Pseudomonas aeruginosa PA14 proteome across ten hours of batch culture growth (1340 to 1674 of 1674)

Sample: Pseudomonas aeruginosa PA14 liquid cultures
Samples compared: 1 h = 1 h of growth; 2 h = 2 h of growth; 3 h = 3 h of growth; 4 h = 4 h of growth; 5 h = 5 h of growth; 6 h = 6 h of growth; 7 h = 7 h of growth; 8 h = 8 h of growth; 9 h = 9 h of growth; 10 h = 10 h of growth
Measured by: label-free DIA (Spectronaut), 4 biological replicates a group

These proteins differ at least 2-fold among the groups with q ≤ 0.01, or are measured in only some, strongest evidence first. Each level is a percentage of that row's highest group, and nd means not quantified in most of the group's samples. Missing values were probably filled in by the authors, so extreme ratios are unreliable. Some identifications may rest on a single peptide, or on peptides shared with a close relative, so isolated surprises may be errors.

id	protein	1 h	2 h	3 h	4 h	5 h	6 h	7 h	8 h	9 h	10 h
PA14_34450	Putative transcriptional regulator, AraC family	50	58	81	100	57	54	49	52	56	48
PA14_48190	Putative transcriptional regulator	59	63	67	68	51	40	100	69	41	61
PA14_00900	Type VI secretion system-associated protein TagF	71	69	73	100	80	54	67	47	45	39
PA14_50310	Possible sugar nucleotidyltransferase	38	36	47	67	61	77	79	90	100	80
thrB	Homoserine kinase	50	99	100	89	71	67	60	60	64	49
PA14_68090	Arginine ABC transporter permease protein ArtM	37	22	19	46	100	62	48	52	32	62
PA14_43620		100	97	57	51	45	53	81	68	65	66
PA14_67540	Methyltransferase domain-containing protein	74	54	50	53	67	68	86	79	88	100
PA14_28060		69	43	52	48	58	61	63	78	100	90
PA14_67630	Putative small-conductance mechanosensitive channel	49	48	50	53	100	86	82	73	66	77
PA14_40240	Putative ATP-binding/permease fusion ABC transporter	49	45	46	41	54	100	85	93	75	90
PA14_00800	Putative nucleic-acid-binding protein	100	20	19	18	29	17	17	15	18	23
PA14_07430	Peptidase M60 domain-containing protein	50	45	46	61	100	66	50	44	44	48
PA14_46370	histidine kinase	26	36	36	38	72	76	100	90	45	50
PA14_04930		55	62	100	53	49	44	45	45	39	47
PA14_32420	Putative Zn-dependent oxidoreductase	48	47	41	53	50	68	63	85	100	57
PA14_03730	Putative fatty acid desaturase	57	58	82	100	42	43	44	37	36	39
PA14_69780	YjbQ family protein	27	48	45	46	74	90	98	100	87	48
PA14_22940		51	47	71	100	57	66	66	65	61	49
PA14_62680	CsbD-like domain-containing protein	100	48	39	38	50	62	56	54	52	65
PA14_58540		49	42	40	51	56	57	57	82	100	90
PA14_08030	Putative phage baseplate assembly protein	32	53	69	98	100	52	34	31	38	42
PA14_71740		46	51	79	100	63	61	58	68	76	74
PA14_50750	30S ribosomal protein S3	80	65	74	100	39	39	63	62	24	24
PA14_01720		83	73	55	45	53	52	63	72	100	85
PA14_63030		53	77	100	75	62	54	60	53	54	32
PA14_50550		46	50	80	100	86	87	78	87	85	71
PA14_19130		56	48	53	100	58	51	44	43	45	43
PA14_69870		36	34	36	33	69	100	78	98	92	52
PA14_13620		63	94	100	93	43	49	51	60	60	44
PA14_57030	Putative membrane protein	100	100	82	79	48	49	51	67	74	65
PA14_27755		68	53	50	74	65	60	79	91	100	86
dsbA	Thiol:disulfide interchange protein DsbA	58	74	56	39	54	100	42	43	79	98
pqqB	Coenzyme PQQ synthesis protein B	53	39	39	37	44	48	49	74	100	76
PA14_27180		78	100	79	42	67	73	51	61	69	69
PA14_14250	SRPBCC family protein	43	34	36	51	66	100	74	52	88	81
PA14_12990	Probable choline transporter	100	92	67	66	65	62	56	53	51	45
betA	Oxygen-dependent choline dehydrogenase	86	100	92	77	72	79	79	63	57	46
PA14_42020		88	100	76	67	50	55	57	47	52	59
PA14_20590		99	47	32	37	34	33	34	47	91	100
PA14_60350	Peptidyl-prolyl cis-trans isomerase	59	100	79	64	66	61	61	56	47	46
PA14_50680		47	100	98	54	31	28	28	39	36	31
PA14_18650		100	80	51	48	57	57	72	56	52	52
PA14_16970	Putative arsenate reductase, glutaredoxin family	60	100	73	70	43	46	44	57	80	43
PA14_46320		28	35	30	25	36	100	31	29	35	39
PA14_70790	Putative two-component response regulator	70	50	55	67	74	83	88	81	85	100
PA14_09960	Putative transcriptional regulator	32	50	74	100	87	68	47	65	62	57
PA14_67820	Putative divergent polysaccharide deacetylas	49	66	74	91	100	90	61	66	69	55
PA14_18870	Leucyl-tRNA synthetase	29	46	47	36	58	52	21	31	33	100
PA14_00070	D,D-heptose 1,7-bisphosphate phosphatase	60	100	61	48	45	48	51	46	55	55
PA14_73150	Putative phosphatase	46	78	61	100	66	54	48	43	32	37
PA14_13510	Putative transcriptional regulator, LysR family	65	100	81	67	66	56	57	60	57	50
PA14_69580	Uncharacterized protein	37	38	37	29	50	33	30	29	29	100
PA14_07030	Putative cytochrome c	48	70	76	86	67	79	86	94	100	79
mtnD	Acireductone dioxygenase	48	47	38	51	81	78	100	99	86	76
PA14_09690	Putative two-component response regulator	63	86	100	91	83	80	76	66	64	39
metK	S-adenosylmethionine synthase	58	88	100	73	67	65	67	66	57	47
PA14_62240	Pentapeptide repeat-containing protein	44	32	31	29	33	37	64	78	100	52
PA14_60120		64	100	85	65	30	34	43	51	43	46
PA14_30550		43	42	38	33	36	43	37	36	100	59
PA14_63220	Uncharacterized protein	28	25	27	32	100	40	34	25	35	48
PA14_15840	L,D-TPase catalytic domain-containing protein	100	47	45	41	61	44	43	44	38	49
PA14_48750	Putative redox protein	50	46	35	46	56	81	73	97	97	100
PA14_58650	Putative methyl-accepting chemotaxis protein	59	49	49	48	62	62	63	72	76	100
PA14_36200	Putative binding protein component of ABC transporter	56	49	49	42	44	68	37	38	100	83
PA14_51340		48	46	63	69	87	91	80	100	85	88
PA14_36620	DUF2934 domain-containing protein	48	37	36	36	40	32	44	71	73	100
PA14_58240	DUF2300 domain-containing protein	55	51	44	49	100	97	56	62	48	42
PA14_01160	Uncharacterized protein	52	47	59	82	100	76	93	69	53	50
PA14_70350	Putative thioesterase	50	32	27	42	50	54	52	76	100	76
PA14_43920		32	96	100	47	30	28	32	29	36	27
PA14_34520		67	35	28	30	32	34	31	49	100	47
PA14_11280	Putative lipoprotein	45	43	34	40	35	100	27	35	68	53
rnfB	Ion-translocating oxidoreductase complex subunit B	100	72	71	44	56	42	49	46	35	38
PA14_13030		64	51	50	50	68	70	83	88	100	83
PA14_12680	Possible short-chain dehydrogenase	72	47	47	52	49	41	52	78	100	95
PA14_01750	Putative hydrolase	67	49	49	62	69	69	86	98	100	89
PA14_54340	DUF4845 domain-containing protein	100	81	62	72	83	75	71	72	58	28
PA14_04430	NRDE family protein	65	57	42	60	71	75	100	80	74	69
PA14_30970		57	61	33	31	49	98	62	97	100	85
PA14_03680		100	60	62	33	37	31	31	30	32	40
PA14_57250	DUF721 domain-containing protein	59	55	100	77	31	36	40	52	51	34
PA14_44540	HTH tetR-type domain-containing protein	41	100	66	46	33	33	45	42	39	35
PA14_42510		68	100	62	55	67	54	51	51	47	44
PA14_39350		49	42	40	37	43	97	41	43	100	75
PA14_49220		53	55	55	43	66	69	89	97	100	92
PA14_24060		53	48	44	58	68	77	86	100	92	76
rnpA	Ribonuclease P protein component	61	86	100	64	83	59	55	53	48	47
PA14_38720	Glycolipid-binding domain-containing protein	59	45	45	52	100	70	79	84	87	55
PA14_25590	Putative hydrolase	66	100	74	76	63	56	57	51	51	47
PA14_60970	Cyclic diguanosine monophosphate-binding protein	59	43	38	39	63	61	58	72	100	77
xseB	Exodeoxyribonuclease 7 small subunit	37	61	100	84	88	66	44	49	38	39
PA14_26540	Solute-binding protein family 3/N-terminal domain-containing protein	84	61	59	49	68	66	68	81	100	85
PA14_24730	Deoxyguanosinetriphosphate triphosphohydrolase-like protein	48	49	50	66	64	69	71	84	100	64
PA14_18800	Putative heavy metal binding protein	100	36	32	28	46	68	46	54	85	99
PA14_03370	Zinc-ribbon domain-containing protein	48	49	59	100	66	60	56	63	62	60
PA14_72020	Glycosyltransferase	48	48	57	91	88	79	100	81	82	65
PA14_09600		65	48	47	64	66	71	100	91	87	83
tusA	Sulfur carrier protein TusA	27	63	36	26	63	100	48	42	77	48
PA14_72970		60	63	66	47	52	56	71	72	100	97
PA14_18275		90	100	89	82	76	65	65	54	45	56
cntO	Metal-pseudopaline receptor CntO	76	64	61	52	85	75	100	61	31	39
PA14_20290		65	100	89	43	59	63	66	68	62	83
PA14_61840		29	28	30	38	33	26	28	48	55	100
PA14_45520	Putative plasmid partitioning protein	52	67	96	100	47	44	55	62	72	53
ruvC	Crossover junction endodeoxyribonuclease RuvC	97	100	92	70	60	61	38	64	63	64
PA14_42540		86	100	99	64	64	42	53	50	47	45
PA14_31060	Penicillinase repressor	72	92	90	77	44	54	57	70	77	100
PA14_52430		72	93	100	53	84	64	58	54	52	45
PA14_27950	Putative anti-anti-sigma factor	100	67	56	46	53	54	61	65	61	84
PA14_43630	Putative lipase	78	53	58	45	68	57	81	47	62	100
PA14_46820	DUF899 domain-containing protein	60	49	49	45	66	78	75	83	100	100
PA14_13680	Putative short-chain dehydrogenase	46	79	100	99	63	61	80	76	80	61
PA14_68630		42	50	44	61	100	78	85	71	57	70
PA14_56250	Putative enoyl-CoA hydratase/isomerase	52	51	45	62	88	81	83	99	100	90
PA14_25030	Uncharacterized protein	42	38	42	100	41	38	38	39	37	44
hldD	ADP-L-glycero-D-manno-heptose-6-epimerase	49	46	47	100	68	63	65	57	56	48
PA14_43780	Putative oxidoreductase	60	49	60	67	100	41	41	42	40	41
PA14_30390	Putative sulphur reductase protein	44	100	82	57	39	48	33	35	45	30
PA14_30410		35	39	39	44	54	47	100	71	61	51
PA14_47130	DUF883 domain-containing protein	70	48	48	42	48	72	100	84	89	90
PA14_28960	PhnB-like domain-containing protein	68	52	45	43	48	43	51	61	60	100
PA14_07260	Methyltransferase type 11 domain-containing protein	85	55	46	64	56	62	85	97	100	65
PA14_27520		45	100	82	94	77	66	59	52	53	52
PA14_49650		75	83	81	100	38	35	77	82	56	71
PA14_01150	DUF1795 domain-containing protein	76	87	100	66	65	48	68	43	36	36
PA14_58730		83	63	83	100	46	51	59	64	69	74
PA14_47390	Putative transmembrane sensor	53	42	47	43	48	46	46	57	100	80
PA14_71020	Putative BC-type proline/glycine betaine transport system, permease component	36	29	29	39	47	79	72	83	46	100
PA14_08450	Putative membrane protein	53	50	64	93	100	75	79	67	68	71
PA14_07600		57	100	59	47	48	40	52	40	50	43
PA14_21710	Putative acetyltransferase	72	75	98	88	51	50	49	67	100	86
PA14_61040		100	59	45	38	46	41	42	47	52	43
PA14_03960		55	47	53	68	100	94	70	64	61	89
PA14_07355	Carboxymuconolactone decarboxylase-like domain-containing protein	100	61	49	41	49	49	53	81	94	81
PA14_32860	N-acetyltransferase domain-containing protein	55	44	56	99	100	47	53	49	46	61
PA14_14130	SnoaL-like domain-containing protein	52	43	40	57	60	72	61	73	100	44
pyrE	Orotate phosphoribosyltransferase	95	100	76	62	77	68	76	60	55	50
atpB	ATP synthase subunit a	44	93	100	77	71	69	64	64	64	30
PA14_10480	Putative transcriptional regulator	50	86	100	95	58	63	65	76	78	45
PA14_50250		61	75	76	100	77	63	76	66	62	48
PA14_68260	Probable c4-dicarboxylate-binding protein	57	51	51	46	51	67	49	49	100	66
PA14_06030	Putative 1-acyl-sn-glycerol-3-phosphate acyltransferase	44	53	61	78	98	89	95	100	87	69
PA14_04550		99	62	46	60	100	82	58	59	48	56
PA14_72920	Knr4/Smi1-like domain-containing protein	73	100	67	64	70	59	56	60	56	32
PA14_24790		58	47	54	65	71	80	95	95	100	82
PA14_23030		67	47	49	58	48	76	100	88	83	61
PA14_67020	Uncharacterized protein	100	91	100	81	77	57	44	59	56	61
pdxJ	Pyridoxine 5'-phosphate synthase	58	23	36	42	24	30	100	74	38	25
PA14_24100		41	37	42	54	59	62	80	100	85	71
PA14_67500		43	62	53	48	55	66	54	68	100	64
PA14_69600	TIGR02647 family protein	46	30	35	38	100	72	35	58	71	48
PA14_61640		100	79	75	86	56	55	60	48	46	46
PA14_36820	Stress-induced protein	56	40	39	37	42	41	41	39	41	100
rpoZ	DNA-directed RNA polymerase subunit omega	46	100	97	60	55	51	44	46	47	45
PA14_22780		100	82	46	59	41	62	100	99	81	54
PA14_31040	Putative cation efflux system protein	48	81	100	80	63	60	64	60	55	58
PA14_24370	Alpha/beta hydrolase	58	56	44	49	62	100	55	66	81	78
PA14_72980	Putative GTPases (G3E family)	77	58	60	46	100	62	57	54	42	60
PA14_42840	Smr domain-containing protein	53	100	85	57	54	59	59	47	48	50
PA14_69630		47	84	68	77	68	64	100	74	61	68
csrA	Translational regulator CsrA	34	27	30	28	31	39	36	100	34	46
PA14_22690		70	80	100	76	45	45	51	73	80	50
PA14_05120	YggU family protein	49	84	80	61	100	78	41	57	49	51
PA14_11520	MFS transporter	75	95	100	81	73	65	41	52	63	72
PA14_53740	RidA family protein	41	44	44	37	38	36	28	44	56	100
PA14_33810		39	34	36	34	37	36	41	70	100	77
PA14_06310	Glycine cleavage system transcriptional repressor	100	51	44	47	58	54	72	92	91	92
PA14_52380	Cytochrome b561	41	37	38	37	98	80	98	72	49	100
PA14_49920	Uncharacterized protein	66	100	83	58	47	50	51	59	62	58
PA14_57110	Small-conductance mechanosensitive channel	48	87	98	72	93	86	79	90	89	100
PA14_64060		100	58	67	58	53	51	40	42	44	58
PA14_07870	Putative binding protein component of ABC transporter	73	90	61	47	51	83	52	52	100	67
PA14_57600	Protein tas	55	56	49	66	61	68	69	87	100	62
PA14_43040	Type VI secretion system contractile sheath small subunit	38	35	33	49	100	50	43	36	35	39
PA14_62110		56	42	41	41	55	56	40	53	100	65
plsY	Glycerol-3-phosphate acyltransferase	87	54	39	46	69	73	67	100	92	74
secB	Protein-export protein SecB	41	75	77	67	74	70	100	79	64	69
PA14_60770	Putative outer membrane protein	47	35	36	36	65	72	56	80	66	100
PA14_03360	DUF3944 domain-containing protein	49	50	60	100	70	65	60	67	62	66
PA14_40070	Putative glutathione S-transferase	54	50	50	68	58	71	63	80	100	61
PA14_02060	Putative outer membrane protein	91	100	72	50	53	50	50	50	46	62
PA14_00960	Putative lipoprotein	38	33	36	100	33	35	35	37	32	38
PA14_03265	DUF4194 domain-containing protein	53	37	56	85	86	73	66	87	67	100
PA14_47110		36	32	31	30	48	53	100	41	33	43
PA14_30350		74	65	64	49	67	78	76	87	99	100
PA14_48830	Putative transcriptional regulator	62	63	100	84	67	61	54	50	49	50
PA14_35540		42	42	43	57	83	70	77	100	90	38
ureA	Urease subunit gamma	40	48	43	100	45	58	57	66	80	39
PA14_72700	Putative N-formylglutamate amidohydrolase	54	54	61	100	64	59	57	55	54	48
purT	Formate-dependent phosphoribosylglycinamide formyltransferase	47	59	68	100	48	57	49	66	75	59
PA14_68480	Chorismate mutase	72	64	62	45	61	89	54	53	100	81
PA14_27930	PilZ domain-containing protein	61	48	54	43	61	100	88	64	76	81
PA14_05750		53	45	46	53	100	89	67	46	44	55
PA14_34340		60	90	100	86	72	57	48	49	46	59
dsdA	Probable D-serine dehydratase	50	69	65	76	100	95	90	84	87	65
PA14_03670		43	54	64	55	39	38	41	56	100	44
PA14_09870	Methyltransferase domain-containing protein	87	100	85	59	62	57	68	39	51	39
PA14_03320	Phosphoribosyl transferase-like protein	61	63	93	100	60	50	51	49	47	47
PA14_12890	Possible phosphatase/hydrolase	60	100	78	69	58	46	46	41	45	46
PA14_06680		56	46	48	100	77	79	74	68	58	52
PA14_45660		72	100	96	68	55	55	53	64	49	60
PA14_70010	Putative endoribonuclease L-PSP family protein	30	32	33	34	72	44	34	40	52	100
PA14_61650		40	61	71	75	42	98	89	100	96	58
PA14_54240	Uncharacterized protein	40	37	36	36	40	85	91	100	78	61
PA14_17730	Putative carbon-nitrogen hydrolase family protein	48	91	36	28	51	45	100	58	57	27
PA14_10780	Ribosomal protein S3AE	99	91	81	34	100	87	86	86	88	71
PA14_26880	Putative transcriptional regulator, LysR family	61	50	52	59	68	72	63	77	82	100
PA14_03580	Putative putative transcriptional regulator	55	62	49	67	76	86	77	92	100	78
PA14_18060	Putative cytochrome B561	38	35	36	53	100	63	42	35	45	44
PA14_40300	Phosphotransferase system, HPr-related protein	47	48	47	41	51	42	46	57	47	100
PA14_22470	Putative transcriptional regulator, LysR family	47	60	73	95	80	84	86	87	100	61
PA14_65750		65	74	71	61	43	64	100	81	62	44
PA14_20700	Putative glycosyltransferase	100	51	49	58	64	71	83	78	78	90
PA14_47410	UPF0260 protein PA14_47410	69	100	81	52	61	57	56	51	46	47
PA14_27170	Uncharacterized protein	73	88	100	56	61	46	44	50	48	43
PA14_10790		79	55	53	49	51	100	42	47	46	33
PA14_49660	SCP domain-containing protein	78	60	57	45	62	98	49	54	100	68
PA14_29330	Uncharacterized protein	100	85	83	68	72	83	97	77	45	64
PA14_13810		64	49	54	100	56	53	49	46	45	52
PA14_24340	histidine kinase	86	45	55	37	76	76	75	67	66	100
PA14_09195		100	57	54	45	78	64	50	47	44	65
PA14_54050	Uncharacterized protein	50	39	39	52	65	81	67	100	99	48
PA14_50950	Zinc chelation protein SecC	50	33	38	48	100	49	37	50	36	52
pstS	Phosphate-binding protein PstS	78	78	63	49	68	100	54	54	82	59
PA14_71250	4-vinyl reductase 4VR domain-containing protein	65	41	40	59	100	47	33	58	44	37
PA14_11940	Lon N-terminal domain-containing protein	48	65	70	83	73	90	79	95	100	66
PA14_25710		71	98	100	77	50	63	48	72	74	62
dcd	dCTP deaminase	81	100	86	72	49	56	66	63	65	52
PA14_58570		58	50	60	43	53	50	62	72	82	100
PA14_20570		72	54	49	49	58	68	70	90	100	84
PA14_42500		41	100	47	32	35	34	33	31	32	33
PA14_48060		41	39	34	44	92	57	77	77	100	52
PA14_42410	Type III secretion system ExsE domain-containing protein	68	100	74	63	53	53	43	51	47	58
PA14_15200	Putative TRAP-type C4-dicarboxylate transport	82	72	92	56	89	100	49	72	85	96
PA14_35850	Uncharacterized protein	69	56	53	82	46	81	64	95	100	91
PA14_21440	Putative HIT family protein	94	100	68	85	48	60	70	60	77	69
PA14_41240		55	91	100	83	44	51	60	62	67	45
PA14_30280		59	100	95	85	77	86	80	79	86	41
PA14_70110	Putative cardiolipin synthase	64	50	62	77	69	87	79	95	100	78
PA14_00160	Putative tetratricopeptide repeat domain	73	79	50	55	61	61	79	69	93	100
dppC	Di/tripeptide transport system permease protein DppC	56	41	69	100	72	78	60	65	60	60
PA14_07890	Putative permease of ABC transporter	99	100	86	48	52	61	54	48	49	62
PA14_21980	Putative ribosomal-protein-serine acetyltransferase	78	59	58	55	100	78	67	44	36	55
PA14_06010	DUF2780 domain-containing protein	53	84	57	68	47	89	75	67	85	100
PA14_42200	Regulator of ribonuclease activity B domain-containing protein	51	45	44	37	49	100	86	90	96	37
PA14_37190		55	38	39	63	72	64	63	100	96	38
PA14_38260	YjiS-like domain-containing protein	47	44	40	37	41	40	40	42	52	100
PA14_40860	Putative sterol carrier protein	38	48	38	41	52	55	51	66	61	100
PA14_53510		58	67	48	51	80	70	100	92	78	64
PA14_27360	Enoyl-CoA hydratase EchA19	98	53	47	68	82	77	94	91	96	100
PA14_29090		90	99	95	92	100	90	67	42	54	58
PA14_49800		63	49	44	57	64	71	75	86	100	75
PA14_72430	Putative hydrolase	50	46	60	79	85	86	74	85	100	41
PA14_44240	Putative glutamine synthetase	100	71	87	49	74	77	66	55	45	66
PA14_57360		45	79	87	100	60	76	49	51	56	56
PA14_29280		100	52	53	49	47	39	62	60	50	39
PA14_43890	Putative thioesterase	100	41	44	82	38	38	37	37	32	39
PA14_70050	DUF1318 domain-containing protein	64	65	44	64	67	98	100	65	63	73
PA14_49170		48	55	57	54	59	57	55	54	53	100
PA14_14280	Putative transcriptional regulator, LysR family	44	100	56	67	69	66	64	53	50	68
PA14_16550	Putative transcriptional regulator, TetR family	93	72	68	84	49	58	100	89	75	99
PA14_68300		64	52	48	56	88	100	88	79	71	83
PA14_16300	MexR antirepressor ArmR	64	77	76	76	100	38	100	42	43	36
PA14_33870	DUF1654 domain-containing protein	58	60	57	54	100	82	54	46	52	47
PA14_36550	Biotin carboxylase	68	51	53	49	55	57	70	83	100	97
PA14_22740	Putative periplasmic inhibitor/zinc-resistance associated protein	100	69	69	58	60	60	55	48	50	48
PA14_16160	DUF1449 family protein	78	67	94	100	66	64	60	64	67	49
PA14_44920	Tle cognate immunity protein 4 C-terminal domain-containing protein	40	39	41	41	100	75	75	54	51	65
PA14_65400		75	83	100	66	86	63	65	48	58	58
PA14_28400		100	75	88	65	59	55	84	57	47	44
PA14_24330	Putative export protein	67	53	52	50	62	64	61	65	70	100
PA14_40150	Putative transcriptional regulator	46	64	59	77	100	79	71	84	82	79
PA14_24590	Uncharacterized protein	53	62	69	78	100	72	66	53	55	45
PA14_01790	Putative nucleoside 2-deoxyribosyltransferase	72	52	46	46	87	93	100	53	77	97
PA14_16920		80	100	44	49	42	51	51	83	99	48
arnD	Probable 4-deoxy-4-formamido-L-arabinose-phosphoundecaprenol deformylase ArnD	71	100	100	59	50	53	46	50	49	56
PA14_72930	Tim44-like domain-containing protein	48	58	67	100	72	77	76	88	83	67
PA14_06690		65	55	57	100	67	57	55	53	44	41
PA14_04150		49	64	61	70	74	75	84	84	100	90
PA14_50280		54	62	73	100	62	86	93	81	49	77
PA14_30360	Putative anthranilate phosphoribosyltransferase	54	56	53	58	67	67	88	85	100	45
PA14_24770	DUF883 domain-containing protein	100	56	47	66	68	74	81	86	76	76
PA14_09980		58	78	61	55	100	84	83	62	38	42
PA14_46220		56	47	47	47	51	100	47	46	35	73
PA14_56780		49	65	54	52	82	99	78	81	100	58
PA14_15020	DUF5629 domain-containing protein	75	100	82	73	39	52	57	57	48	67
PA14_72750	Putative hydrolase	89	74	90	100	60	73	74	46	78	44
PA14_31800	Putative sodium:alanine symporter	54	48	66	100	82	72	79	79	73	74
PA14_48030	Putative methyl-accepting chemotaxis transducer	98	93	100	64	57	67	57	63	43	42
PA14_73120	Putative periplasmic transport protein	70	55	52	49	55	85	52	52	88	100
PA14_27230	Putative transcriptional regulator, MarR family	88	50	37	46	56	60	67	100	75	95
PA14_37310	Putative allophanate hydrolase subunit 2	62	48	51	61	54	51	70	80	98	100
psd	Phosphatidylserine decarboxylase proenzyme	62	96	100	81	50	55	58	60	48	53
PA14_64360		56	48	45	70	64	74	90	88	100	37
PA14_40080	Uncharacterized protein	62	52	49	47	49	64	52	81	100	94
PA14_37530	Putative hydrolase	100	50	46	43	49	50	50	48	60	77
PA14_06580	Pyrroloquinoline quinone biosynthesis protein PqqE	100	66	64	65	69	94	60	57	44	45
PA14_71900	YjiS-like domain-containing protein	100	49	38	52	48	45	56	67	90	66
PA14_23630	Putative thioesterase	49	50	57	64	60	82	88	100	88	65
PA14_32720	Probable transmembrane sensor	68	54	60	49	68	69	77	83	92	100
PA14_21150	Probable ABC transporter permease component	44	48	62	91	100	48	48	47	71	41
PA14_26860		61	52	56	56	100	82	91	56	45	54
PA14_27675	Uncharacterized protein	100	59	58	52	57	56	59	53	41	59
PA14_63240	Putative transcriptional regulator	63	91	76	100	63	63	54	62	64	47
PA14_06300	Putative acetyltransferase, GNAT family	80	51	58	49	62	65	61	70	84	100
PA14_72460		84	100	95	86	49	61	78	60	58	62
PA14_56680	Ferrous iron transport protein B	62	57	50	50	59	63	77	84	100	82
atpE	ATP synthase subunit c	69	67	68	71	100	72	59	68	40	50
PA14_14160	Chloramphenicol acetyltransferase	88	79	70	73	100	73	75	53	49	54
PA14_04590	Phosphoesterase	68	66	66	65	83	100	70	66	42	54
mraY	Phospho-N-acetylmuramoyl-pentapeptide-transferase	49	54	77	40	98	81	81	87	86	100
PA14_53260	Tryptophan synthase beta chain-like PALP domain-containing protein	57	73	73	100	69	69	91	78	67	44
PA14_25140	Uncharacterized protein	100	86	71	55	57	53	50	50	47	50
PA14_69970		100	75	94	58	54	53	72	57	44	51
pqqC	Pyrroloquinoline-quinone synthase	64	68	65	48	61	66	79	71	100	56
PA14_02130	Uncharacterized protein PA14_02130	75	100	72	48	61	64	55	54	51	60
clsA	Cardiolipin synthase A	78	54	49	55	71	61	76	74	91	100
PA14_52530	Probable transcriptional regulator	61	45	48	47	100	51	55	51	41	52
PA14_61010	DUF465 domain-containing protein	52	44	45	42	52	54	44	49	50	100
PA14_25920		48	48	53	69	100	65	49	46	52	50
PA14_50460		47	100	69	44	49	44	45	50	45	48
PA14_03190	DUF2875 domain-containing protein	49	60	66	71	100	82	81	89	70	67
PA14_65700	DUF1249 domain-containing protein	63	100	72	68	54	49	48	51	50	52
PA14_07420	DNA mimic protein DMP19 C-terminal domain-containing protein	72	77	72	100	70	57	59	55	56	50
PA14_49040	J domain-containing protein	100	70	68	51	75	57	64	54	52	47
PA14_17380	Putative transcriptional regulator, LysR family	100	93	98	73	83	89	85	47	61	69
glpE	Thiosulfate sulfurtransferase GlpE	62	82	53	44	100	77	87	77	57	67
PA14_14140	Glutathione S-transferase family protein	80	100	87	63	46	55	82	73	50	50
PA14_53820	N-acetylmuramoyl-L-alanine amidase	60	100	76	89	50	51	84	74	66	64
PA14_31760		80	47	53	97	67	100	76	75	67	52
PA14_12850	Probable acetyltransferase	96	78	65	73	100	90	76	68	65	50
PA14_02470		63	53	55	50	64	80	71	75	65	100
PA14_66890	Polyhydroxyalkanoic acid system protein	59	81	65	75	92	95	94	80	100	48
PA14_57080	Putative methyltransferase	54	49	51	67	62	73	54	78	62	100